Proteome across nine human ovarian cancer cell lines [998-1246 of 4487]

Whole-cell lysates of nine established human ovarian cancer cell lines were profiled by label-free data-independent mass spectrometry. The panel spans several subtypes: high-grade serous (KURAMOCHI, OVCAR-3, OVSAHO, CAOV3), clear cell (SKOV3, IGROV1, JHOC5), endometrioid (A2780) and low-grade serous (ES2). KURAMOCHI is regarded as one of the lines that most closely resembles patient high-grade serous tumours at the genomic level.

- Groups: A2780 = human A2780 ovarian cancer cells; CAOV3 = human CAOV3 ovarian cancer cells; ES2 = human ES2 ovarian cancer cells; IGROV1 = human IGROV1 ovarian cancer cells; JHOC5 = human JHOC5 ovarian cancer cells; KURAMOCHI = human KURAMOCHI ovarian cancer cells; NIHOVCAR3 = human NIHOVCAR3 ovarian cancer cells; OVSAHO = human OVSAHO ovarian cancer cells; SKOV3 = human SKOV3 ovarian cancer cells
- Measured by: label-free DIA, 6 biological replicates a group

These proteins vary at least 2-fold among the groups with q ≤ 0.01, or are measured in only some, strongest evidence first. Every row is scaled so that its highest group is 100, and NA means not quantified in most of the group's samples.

gene	protein id	description	A2780	CAOV3	ES2	IGROV1	JHOC5	KURAMOCHI	NIHOVCAR3	OVSAHO	SKOV3
BAD	Q92934	Bcl2-associated agonist of cell death	20	59	31	22	17	100	46	92	31
CEP170	Q5SW79	Centrosomal protein of 170 kDa	63	18	100	37	24	52	21	36	25
DARS1	P14868	Aspartate--tRNA ligase, cytoplasmic	33	58	48	61	100	50	41	56	51
ACO2	Q99798	Aconitate hydratase, mitochondrial	92	88	33	70	80	95	59	100	63
MORF4L2	Q15014	Mortality factor 4-like protein 2	12	19	37	21	39	11	100	30	21
RABGGTB	P53611	Geranylgeranyl transferase type-2 subunit beta	34	75	100	24	46	54	42	96	20
RIDA	P52758	2-iminobutanoate/2-iminopropanoate deaminase	100	42	53	54	28	61	71	17	22
PRPSAP2	O60256	Phosphoribosyl pyrophosphate synthase-associated protein 2	100	35	59	53	28	50	71	41	22
WBP2	Q969T9	WW domain-binding protein 2	42	100	74	19	62	28	70	40	40
HSP90AA1	P07900	Heat shock protein HSP 90-alpha	38	70	69	67	68	34	100	44	63
UHRF1	Q96T88	E3 ubiquitin-protein ligase UHRF1	100	30	84	37	27	20	33	19	48
PDIA3	P30101	Protein disulfide-isomerase A3	65	100	37	60	33	68	77	72	50
HUWE1	Q7Z6Z7	E3 ubiquitin-protein ligase HUWE1	57	34	63	80	74	48	99	80	100
TRMT2A	Q8IZ69	tRNA (uracil-5-)-methyltransferase homolog A	43	100	35	32	42	11	38	18	27
ITCH	Q96J02	E3 ubiquitin-protein ligase Itchy homolog	30	22	43	41	100	29	34	61	52
TNKS1BP1	Q9C0C2	182 kDa tankyrase-1-binding protein	47	74	34	47	45	90	100	68	69
RABGAP1	Q9Y3P9	Rab GTPase-activating protein 1	52	100	27	31	16	81	78	24	57
SEC31A	O94979	Protein transport protein Sec31A	34	60	34	NA	52	100	45	89	77
ZNF598	Q86UK7	E3 ubiquitin-protein ligase ZNF598	83	46	79	56	64	60	100	25	40
NECTIN2	Q92692	Nectin-2	39	41	25	29	32	100	24	19	44
FAHD2A	Q96GK7	Oxaloacetate tautomerase FAHD2A, mitochondrial	35	60	49	51	65	90	18	100	81
PSMG2	Q969U7	Proteasome assembly chaperone 2	66	21	63	28	41	22	68	53	100
PLK1	P53350	Serine/threonine-protein kinase PLK1	39	14	100	52	55	17	40	50	38
RAB34	Q9BZG1	Ras-related protein Rab-34	91	36	84	87	41	57	100	86	15
GSTM4	Q03013	Glutathione S-transferase Mu 4	7	18	NA	35	NA	100	NA	29	NA
IPO4	Q8TEX9	Importin-4	45	33	42	27	55	57	100	38	35
COLGALT1	Q8NBJ5	Procollagen galactosyltransferase 1	53	49	20	100	42	49	13	83	87
APOO	Q9BUR5	MICOS complex subunit MIC26	33	44	61	28	58	76	43	100	70
SCAMP4	Q969E2	Secretory carrier-associated membrane protein 4	46	55	32	45	37	57	35	18	100
EPN2	O95208	Epsin-2	66	18	36	52	15	62	100	16	42
ATXN10	Q9UBB4	Ataxin-10	57	36	68	37	100	33	39	40	61
CDV3	Q9UKY7	Protein CDV3 homolog	34	38	63	49	100	56	93	61	55
PRXL2A	Q9BRX8	Peroxiredoxin-like 2A	28	100	78	41	23	46	19	53	27
UCHL3	P15374	Ubiquitin carboxyl-terminal hydrolase isozyme L3	43	43	67	37	48	98	34	100	55
ARHGEF1	Q92888	Rho guanine nucleotide exchange factor 1	29	69	66	28	26	100	39	45	68
DENR	O43583	Density-regulated protein	44	85	57	22	77	49	75	52	100
KIF2C	Q99661	Kinesin-like protein KIF2C	27	53	98	33	100	43	35	83	39
HGD	Q93099	Homogentisate 1,2-dioxygenase	NA	NA	NA	17	100	9	NA	NA	14
MICAL3	Q7RTP6	[F-actin]-monooxygenase MICAL3	10	100	25	19	30	21	18	NA	49
HSDL2	Q6YN16	Hydroxysteroid dehydrogenase-like protein 2	26	85	26	43	34	54	29	30	100
FAH	P16930	Fumarylacetoacetase	56	85	73	27	100	59	38	56	81
TPI1	P60174	Triosephosphate isomerase	46	100	48	58	51	43	48	42	34
TBL3	Q12788	Transducin beta-like protein 3	71	41	83	70	51	30	100	53	47
MYG1	Q9HB07	MYG1 exonuclease	51	53	61	54	48	30	100	69	51
PSMD5	Q16401	26S proteasome non-ATPase regulatory subunit 5	77	100	52	86	49	93	64	34	75
TPD52L2	O43399	Tumor protein D54	34	98	67	36	74	81	68	100	54
STOML2	Q9UJZ1	Stomatin-like protein 2, mitochondrial	57	36	64	50	34	39	41	100	80
PODXL	O00592	Podocalyxin	3	23	6	11	3	100	9	34	25
UBE2N	P61088	Ubiquitin-conjugating enzyme E2 N	95	48	89	34	75	79	100	81	96
PA2G4	Q9UQ80	Proliferation-associated protein 2G4	51	52	72	64	100	30	42	53	47
NPEPPS	P55786	Puromycin-sensitive aminopeptidase	63	90	34	64	100	49	55	41	58
SMARCA1	P28370	SWI/SNF-related matrix-associated actin-dependent regulator of chromatin subfamily A member 1	65	55	22	35	27	25	100	39	35
ACACA	Q13085	Acetyl-CoA carboxylase 1	100	36	52	68	53	23	34	36	84
GABARAPL2	P60520	Gamma-aminobutyric acid receptor-associated protein-like 2	100	31	87	30	31	24	64	20	68
CHLSN	Q9BRJ6	Protein cholesin	51	41	73	100	90	23	56	19	58
KCNAB2	Q13303	Voltage-gated potassium channel subunit beta-2	NA	12	100	NA	NA	13	8	NA	NA
YWHAZ	P63104	14-3-3 protein zeta/delta	27	39	40	53	68	100	71	50	75
ARAP1	Q96P48	Arf-GAP with Rho-GAP domain, ANK repeat and PH domain-containing protein 1	19	47	37	46	30	100	30	18	12
TPP2	P29144	Tripeptidyl-peptidase 2	66	37	58	71	59	51	35	100	64
TRIM25	Q14258	E3 ubiquitin/ISG15 ligase TRIM25	52	57	35	47	100	74	91	63	90
TUBB4B	P68371	Tubulin beta-4B chain	42	65	52	76	53	73	100	32	93
C19orf47	Q8N9M1	Uncharacterized protein C19orf47	NA	20	7	8	NA	15	100	6	NA
HEXB	P07686	Beta-hexosaminidase subunit beta	37	40	44	100	67	30	66	36	39
PALLD	Q8WX93	Palladin	9	33	8	18	16	76	46	NA	100
EIF2A	Q9BY44	Eukaryotic translation initiation factor 2A	48	44	76	35	46	49	100	47	43
HNRNPUL2	Q1KMD3	Heterogeneous nuclear ribonucleoprotein U-like protein 2	55	99	66	71	35	96	63	85	100
EEF1D	P29692	Elongation factor 1-delta	32	96	62	54	63	100	73	67	51
CHMP4B	Q9H444	Charged multivesicular body protein 4b	27	25	34	41	53	57	33	100	73
CUTA	O60888	Protein CutA	37	100	61	24	41	69	25	86	48
APEH	P13798	Acylamino-acid-releasing enzyme	61	75	34	81	47	100	87	73	65
ATP5PD	O75947	ATP synthase peripheral stalk subunit d, mitochondrial	66	49	32	54	46	46	48	100	57
CCDC134	Q9H6E4	Coiled-coil domain-containing protein 134	45	44	29	100	73	71	27	34	76
DDX50	Q9BQ39	ATP-dependent RNA helicase DDX50	72	34	81	32	35	15	70	100	52
MRPS17	Q9Y2R5	Small ribosomal subunit protein uS17m	100	52	84	96	91	69	82	90	19
NIT2	Q9NQR4	Omega-amidase NIT2	35	54	36	40	100	49	62	41	53
RAC2/RAC3/RAC1	P15153	Ras-related C3 botulinum toxin substrate 2	31	68	100	47	63	56	62	46	80
PSMD2	Q13200	26S proteasome non-ATPase regulatory subunit 2	52	80	100	46	81	35	71	50	55
IPO9	Q96P70	Importin-9	89	35	47	63	66	100	46	40	51
COIL	P38432	Coilin	70	35	27	22	45	19	100	21	26
CLIC4	Q9Y696	Chloride intracellular channel protein 4	56	41	44	39	66	100	35	39	95
DPP3	Q9NY33	Dipeptidyl peptidase 3	43	78	42	35	55	100	91	62	74
TOP2B	Q02880	DNA topoisomerase 2-beta	76	29	63	81	50	69	100	94	53
SH3GL1	Q99961	Endophilin-A2	38	24	24	38	35	37	18	23	100
ADD1	P35611	Alpha-adducin	36	100	51	38	46	92	46	31	43
CD99	P14209	CD99 antigen	37	100	49	32	37	26	NA	14	92
SPNS1	Q9H2V7	Protein spinster homolog 1	48	100	11	56	83	88	34	50	56
PYM1	Q9BRP8	Partner of Y14 and mago	51	100	29	78	47	45	63	59	51
SRSF9	Q13242	Serine/arginine-rich splicing factor 9	100	67	71	62	73	35	41	43	68
PRCP	P42785	Lysosomal Pro-X carboxypeptidase	35	59	15	100	53	63	28	44	49
ADNP	Q9H2P0	Activity-dependent neuroprotector homeobox protein	71	38	61	100	26	61	80	83	34
GLOD4	Q9HC38	Glyoxalase domain-containing protein 4	72	63	49	72	38	100	35	42	40
PTK7	Q13308	Inactive tyrosine-protein kinase 7	57	31	NA	30	22	97	33	65	100
GNAS	P63092	Guanine nucleotide-binding protein G(s) subunit alpha isoforms short	31	73	35	72	55	100	63	32	75
APOBEC3C	Q9NRW3	DNA dC->dU-editing enzyme APOBEC-3C	51	39	28	36	100	17	NA	16	NA
YRDC	Q86U90	Threonylcarbamoyl-AMP synthase	21	100	83	NA	93	14	38	47	19
HPDL	Q96IR7	4-hydroxyphenylpyruvate dioxygenase-like protein	NA	94	100	16	NA	20	12	26	NA
NOL11	Q9H8H0	Nucleolar protein 11	88	47	100	85	78	27	90	65	48
RALY	Q9UKM9	RNA-binding protein Raly	40	35	52	65	56	57	38	100	95
HSPA5	P11021	Endoplasmic reticulum chaperone BiP	60	41	37	48	35	59	57	100	41
LIG1	P18858	DNA ligase 1	66	24	44	100	63	75	37	35	59
PCNA	P12004	Proliferating cell nuclear antigen	69	86	67	100	73	35	37	41	66
ACY1	Q03154	Aminoacylase-1	57	35	50	81	27	74	68	100	32
ATP1A1	P05023	Sodium/potassium-transporting ATPase subunit alpha-1	35	100	49	70	88	76	50	77	65
PKP3	Q9Y446	Plakophilin-3	NA	68	NA	17	49	NA	100	NA	38
IPO7	O95373	Importin-7	63	34	82	47	44	39	100	52	56
MACF1	Q9UPN3	Microtubule-actin cross-linking factor 1, isoforms 1/2/3/4/5	38	55	66	NA	94	100	30	26	63
VCP	P55072	Transitional endoplasmic reticulum ATPase	51	33	61	62	45	50	73	52	100
NAMPT	P43490	Nicotinamide phosphoribosyltransferase	49	100	50	61	67	46	42	92	35
ATP5F1A	P25705	ATP synthase F(1) complex subunit alpha, mitochondrial	63	45	35	55	49	47	45	100	58
CPNE3	O75131	Copine-3	36	35	85	55	78	100	64	82	87
DDX54	Q8TDD1	ATP-dependent RNA helicase DDX54	57	100	63	71	61	23	50	59	48
NUDT14	O95848	Uridine diphosphate glucose pyrophosphatase NUDT14	17	100	NA	12	22	25	17	55	24
SERPINB1	P30740	Leukocyte elastase inhibitor	NA	100	31	37	38	53	38	62	69
IGF2BP2	Q9Y6M1	Insulin-like growth factor 2 mRNA-binding protein 2	76	29	56	100	53	64	74	46	50
EIF4H	Q15056	Eukaryotic translation initiation factor 4H	56	71	57	56	48	71	36	62	100
DNPH1	O43598	5-hydroxymethyl-dUMP N-hydrolase	39	64	25	28	20	34	22	100	21
CYC1	P08574	Cytochrome c1, heme protein, mitochondrial	56	75	38	39	58	100	39	36	25
IL18	Q14116	Interleukin-18	NA	100	NA	87	81	NA	47	20	64
ATP6V1C1	P21283	V-type proton ATPase subunit C 1	49	100	58	55	88	78	60	20	48
WDHD1	O75717	WD repeat and HMG-box DNA-binding protein 1	100	18	78	89	65	26	97	NA	23
TSEN34	Q9BSV6	tRNA-splicing endonuclease subunit Sen34	65	21	18	34	59	21	100	19	23
RPS6KA1	Q15418	Ribosomal protein S6 kinase alpha-1	24	64	27	84	100	77	18	56	50
SDC2	P34741	Syndecan-2	23	32	13	32	17	31	17	100	21
ADH5	P11766	Alcohol dehydrogenase class-3	41	41	30	62	51	66	73	48	100
NDFIP1	Q9BT67	NEDD4 family-interacting protein 1	NA	100	NA	6	5	8	NA	8	NA
FAM3C	Q92520	Protein FAM3C	27	100	63	48	67	93	66	96	52
RAD50	Q92878	DNA repair protein RAD50	65	85	52	28	64	70	60	100	77
ERBB2	P04626	Receptor tyrosine-protein kinase erbB-2	NA	2	NA	7	7	7	3	NA	100
PBXIP1	Q96AQ6	Pre-B-cell leukemia transcription factor-interacting protein 1	21	64	14	34	16	100	35	25	17
FAR1	Q8WVX9	Fatty acyl-CoA reductase 1	100	47	37	42	49	NA	50	16	42
FANCD2	Q9BXW9	Fanconi anemia group D2 protein	100	25	94	82	85	38	60	10	30
MAP4	P27816	Microtubule-associated protein 4	45	36	58	58	48	82	58	44	100
GSTK1	Q9Y2Q3	Glutathione S-transferase kappa 1	27	81	28	40	29	100	23	98	40
NUBPL	Q8TB37	Iron-sulfur cluster transfer protein NUBPL	7	9	6	8	19	100	NA	17	9
CTPS1	P17812	CTP synthase 1	56	67	74	36	100	69	43	61	38
TMOD3	Q9NYL9	Tropomodulin-3	36	74	47	75	49	71	66	25	100
NAPRT	Q6XQN6	Nicotinate phosphoribosyltransferase	NA	100	16	NA	NA	27	24	NA	41
POMP	Q9Y244	Proteasome maturation protein	100	16	40	31	60	NA	95	17	73
CPVL	Q9H3G5	Probable serine carboxypeptidase CPVL	NA	69	7	NA	100	NA	49	11	NA
ERI3	O43414	ERI1 exoribonuclease 3	16	37	26	27	43	100	38	79	29
SCAF4	O95104	SR-related and CTD-associated factor 4	72	75	46	NA	34	46	100	17	15
TXNDC9	O14530	Thioredoxin domain-containing protein 9	30	33	93	25	100	27	39	31	43
ANXA7	P20073	Annexin A7	36	84	53	50	46	33	57	62	100
PCM1	Q15154	Pericentriolar material 1 protein	100	31	17	26	41	20	25	25	21
PPIB	P23284	Peptidyl-prolyl cis-trans isomerase B	52	100	44	52	32	38	73	72	38
DDX49	Q9Y6V7	Probable ATP-dependent RNA helicase DDX49	100	47	68	70	42	21	76	97	45
CDH2	P19022	Cadherin-2	NA	22	27	13	49	38	NA	38	100
EIF4EBP1	Q13541	Eukaryotic translation initiation factor 4E-binding protein 1	100	30	71	27	61	39	46	32	15
PRCC	Q92733	Proline-rich protein PRCC	100	29	65	76	50	66	48	84	19
FARP1	Q9Y4F1	FERM, ARHGEF and pleckstrin domain-containing protein 1	18	22	17	67	28	54	16	100	71
RNPEP	Q9H4A4	Aminopeptidase B	64	36	44	86	78	100	69	65	68
EYA3	Q99504	Protein phosphatase EYA3	32	9	25	100	18	29	14	36	19
DHX36	Q9H2U1	ATP-dependent DNA/RNA helicase DHX36	65	26	71	35	44	36	100	36	21
NDUFA9	Q16795	NADH dehydrogenase [ubiquinone] 1 alpha subcomplex subunit 9, mitochondrial	100	80	67	55	99	31	63	92	63
PRKCA	P17252	Protein kinase C alpha type	NA	NA	100	30	75	22	28	31	77
MAPK1	P28482	Mitogen-activated protein kinase 1	44	100	55	66	59	73	58	36	97
HDDC2	Q7Z4H3	5'-deoxynucleotidase HDDC2	26	26	63	71	66	71	72	34	100
PABPC4	Q13310	Polyadenylate-binding protein 4	46	100	50	53	46	37	51	75	43
ACO1	P21399	Cytoplasmic aconitate hydratase	46	31	100	34	31	32	30	41	38
UBE2E1/UBE2E2	P51965	Ubiquitin-conjugating enzyme E2 E1	80	32	100	77	69	58	67	40	44
ERAP2	Q6P179	Endoplasmic reticulum aminopeptidase 2	35	NA	NA	23	66	NA	NA	20	100
SDHA	P31040	Succinate dehydrogenase [ubiquinone] flavoprotein subunit, mitochondrial	58	100	35	70	60	73	45	80	53
DNAJB6	O75190	DnaJ homolog subfamily B member 6	43	87	91	31	59	100	41	62	24
VPS35	Q96QK1	Vacuolar protein sorting-associated protein 35	55	42	68	63	80	36	50	67	100
ARHGAP18	Q8N392	Rho GTPase-activating protein 18	NA	NA	100	13	NA	16	NA	NA	22
SLC25A4	P12235	ADP/ATP translocase 1	92	81	26	61	43	100	57	74	48
IPO5	O00410	Importin-5	81	49	77	100	45	37	45	95	76
ZMPSTE24	O75844	CAAX prenyl protease 1 homolog	26	100	26	30	32	50	40	63	27
CDKAL1	Q5VV42	Threonylcarbamoyladenosine tRNA methylthiotransferase	23	24	44	28	100	34	38	25	35
OPTN	Q96CV9	Optineurin	NA	29	NA	18	46	100	NA	74	60
AP3S1	Q92572	AP-3 complex subunit sigma-1	52	40	49	51	40	31	26	47	100
PARP1	P09874	Poly [ADP-ribose] polymerase 1	68	52	43	100	57	72	58	73	34
PPP5C	P53041	Serine/threonine-protein phosphatase 5	57	33	38	29	46	100	35	35	41
SPR	P35270	Sepiapterin reductase	48	58	58	37	44	26	31	100	49
CHID1	Q9BWS9	Chitinase domain-containing protein 1	42	58	37	36	9	24	39	100	53
NDUFA13	Q9P0J0	NADH dehydrogenase [ubiquinone] 1 alpha subcomplex subunit 13	68	90	43	49	55	21	45	100	91
EDC4	Q6P2E9	Enhancer of mRNA-decapping protein 4	62	40	41	66	59	37	46	42	100
UBA2	Q9UBT2	SUMO-activating enzyme subunit 2	68	49	45	37	46	100	55	66	35
DDX17	Q92841	Probable ATP-dependent RNA helicase DDX17	80	82	55	100	74	82	36	92	70
SHPK	Q9UHJ6	Sedoheptulokinase	67	16	47	100	25	37	28	NA	NA
RRP1B	Q14684	Ribosomal RNA processing protein 1 homolog B	100	34	77	79	42	48	75	54	70
TACC3	Q9Y6A5	Transforming acidic coiled-coil-containing protein 3	16	37	100	24	45	19	33	23	19
INTS13	Q9NVM9	Integrator complex subunit 13	39	24	44	45	37	100	67	33	34
ITGA5	P08648	Integrin alpha-5	100	NA	65	47	53	15	15	NA	47
TOR1AIP1	Q5JTV8	Torsin-1A-interacting protein 1	96	41	83	92	78	100	36	50	65
EIF2B3	Q9NR50	Translation initiation factor eIF2B subunit gamma	47	100	73	33	92	63	67	90	74
GART	P22102	Trifunctional purine biosynthetic protein adenosine-3	63	56	51	41	43	51	100	37	38
AK1	P00568	Adenylate kinase isoenzyme 1	56	36	81	90	38	100	91	NA	69
ATP5MF	P56134	ATP synthase F(0) complex subunit f, mitochondrial	60	54	28	35	44	33	46	100	60
NUDT2	P50583	Bis(5'-nucleosyl)-tetraphosphatase [asymmetrical]	48	16	66	39	24	22	49	38	100
HSPH1	Q92598	Heat shock protein 105 kDa	69	68	100	41	70	67	56	37	67
LSM14A	Q8ND56	Protein LSM14 homolog A	81	91	31	73	63	92	95	100	82
GPRC5A	Q8NFJ5	Retinoic acid-induced protein 3	NA	100	19	61	18	NA	35	16	33
RAB11FIP1	Q6WKZ4	Rab11 family-interacting protein 1	19	13	NA	60	25	15	31	12	100
STT3A	P46977	Dolichyl-diphosphooligosaccharide--protein glycosyltransferase subunit STT3A	52	66	43	74	97	100	48	35	76
RTKN	Q9BST9	Rhotekin	78	33	NA	94	100	21	17	NA	NA
PUS7	Q96PZ0	Pseudouridylate synthase 7 homolog	100	25	62	74	64	89	43	79	50
GMPS	P49915	GMP synthase [glutamine-hydrolyzing]	74	37	77	41	58	49	100	73	54
ACBD6	Q9BR61	Acyl-CoA-binding domain-containing protein 6	100	17	82	44	91	46	40	64	65
RAMAC	Q9BTL3	RNA guanine-N7 methyltransferase activating subunit	37	58	16	54	32	56	100	52	55
HDGF	P51858	Hepatoma-derived growth factor	32	24	26	50	23	100	27	59	28
SPON1	Q9HCB6	Spondin-1	NA	21	NA	26	5	20	100	35	15
MGME1	Q9BQP7	Mitochondrial genome maintenance exonuclease 1	94	16	76	66	100	66	48	27	37
TXNDC5	Q8NBS9	Thioredoxin domain-containing protein 5	56	69	74	87	65	100	33	51	79
PSMB10	P40306	Proteasome subunit beta type-10	89	26	NA	NA	100	NA	NA	41	10
SRM	P19623	Spermidine synthase	75	49	85	61	45	65	49	100	37
TSEN15	Q8WW01	tRNA-splicing endonuclease subunit Sen15	68	NA	24	12	47	NA	100	32	14
ACAD8	Q9UKU7	Isobutyryl-CoA dehydrogenase, mitochondrial	29	26	NA	81	35	100	17	NA	20
TJP1	Q07157	Tight junction protein 1	42	100	37	43	42	72	66	44	90
TRHDE	Q9UKU6	Thyrotropin-releasing hormone-degrading ectoenzyme	7	NA	20	NA	NA	NA	100	NA	3
UTP4	Q969X6	U3 small nucleolar RNA-associated protein 4 homolog	85	39	100	75	86	31	88	66	45
MACROH2A1	O75367	Core histone macro-H2A.1	37	59	39	62	62	68	53	100	49
ANP32A	P39687	Acidic leucine-rich nuclear phosphoprotein 32 family member A	99	66	51	89	36	46	100	62	38
MAN2A1	Q16706	Alpha-mannosidase 2	27	100	59	31	27	NA	39	21	35
VASN	Q6EMK4	Vasorin	30	20	NA	NA	NA	100	11	19	NA
OGDH	Q02218	2-oxoglutarate dehydrogenase complex component E1	38	100	39	43	90	49	61	50	45
AP2A1	O95782	AP-2 complex subunit alpha-1	61	77	55	48	64	91	38	62	100
ACYP2	P14621	Acylphosphatase-2	NA	63	NA	NA	12	100	NA	75	NA
PDS5A	Q29RF7	Sister chromatid cohesion protein PDS5 homolog A	68	63	100	68	44	31	57	42	45
NIFK	Q9BYG3	MKI67 FHA domain-interacting nucleolar phosphoprotein	69	53	89	79	100	33	64	69	50
AK2	P54819	Adenylate kinase 2, mitochondrial	36	34	38	48	41	100	42	83	41
SCRN2	Q96FV2	Secernin-2	43	100	37	18	65	56	65	82	80
HDLBP	Q00341	Vigilin	55	81	57	59	44	92	38	52	100
PCYT2	Q99447	Ethanolamine-phosphate cytidylyltransferase	36	100	26	28	40	37	40	47	34
DUSP23	Q9BVJ7	Dual specificity protein phosphatase 23	NA	45	13	NA	69	34	44	100	61
UPF1	Q92900	Regulator of nonsense transcripts 1	38	57	49	41	39	39	46	100	59
DNAAF5	Q86Y56	Dynein axonemal assembly factor 5	100	20	68	67	60	28	45	29	46
ANP32E	Q9BTT0	Acidic leucine-rich nuclear phosphoprotein 32 family member E	100	36	42	61	33	76	72	39	35
PEG10	Q86TG7	Retrotransposon-derived protein PEG10	NA	86	13	100	10	25	NA	29	NA
AHCYL1/AHCYL2	O43865	S-adenosylhomocysteine hydrolase-like protein 1	35	77	37	59	59	100	31	74	92
KLC4	Q9NSK0	Kinesin light chain 4	26	70	20	24	20	97	21	100	47
FECH	P22830	Ferrochelatase, mitochondrial	56	40	26	92	100	22	17	49	77
CLIC1	O00299	Chloride intracellular channel protein 1	61	65	92	79	100	73	38	51	98
VDAC1	P21796	Non-selective voltage-gated ion channel VDAC1	68	42	46	38	93	86	44	100	76
GJA1	P17302	Gap junction alpha-1 protein	100	NA	NA	NA	4	NA	NA	NA	NA
SPECC1L	Q69YQ0	Cytospin-A	NA	100	36	33	39	61	61	21	72
DNAJC2	Q99543	DnaJ homolog subfamily C member 2	70	62	76	54	36	64	52	100	31
CIP2A	Q8TCG1	Protein CIP2A	54	32	92	29	59	33	100	13	59
GNAI3	P08754	Guanine nucleotide-binding protein G(i) subunit alpha-3	35	65	66	42	99	57	47	63	100
TXLNG	Q9NUQ3	Gamma-taxilin	88	46	100	90	84	29	50	50	34
MPZL1	O95297	Myelin protein zero-like protein 1	78	86	43	77	100	69	NA	19	97
STK24	Q9Y6E0	Serine/threonine-protein kinase 24	56	58	53	35	37	50	30	100	77
PTTG1/PTTG2	O95997	Securin	13	36	95	48	47	15	91	100	21
AARS1	P49588	Alanine--tRNA ligase, cytoplasmic	100	56	45	48	46	49	35	76	57
PURA	Q00577	Transcriptional activator protein Pur-alpha	31	82	45	39	60	84	41	69	100
RAB18	Q9NP72	Ras-related protein Rab-18	35	100	42	44	46	57	55	50	85
PRKRA	O75569	Interferon-inducible double-stranded RNA-dependent protein kinase activator A	36	81	32	43	40	74	41	55	100
CHP1	Q99653	Calcineurin B homologous protein 1	31	51	35	100	53	38	36	22	55
RAPH1	Q70E73	Ras-associated and pleckstrin homology domains-containing protein 1	21	79	100	37	23	NA	34	NA	86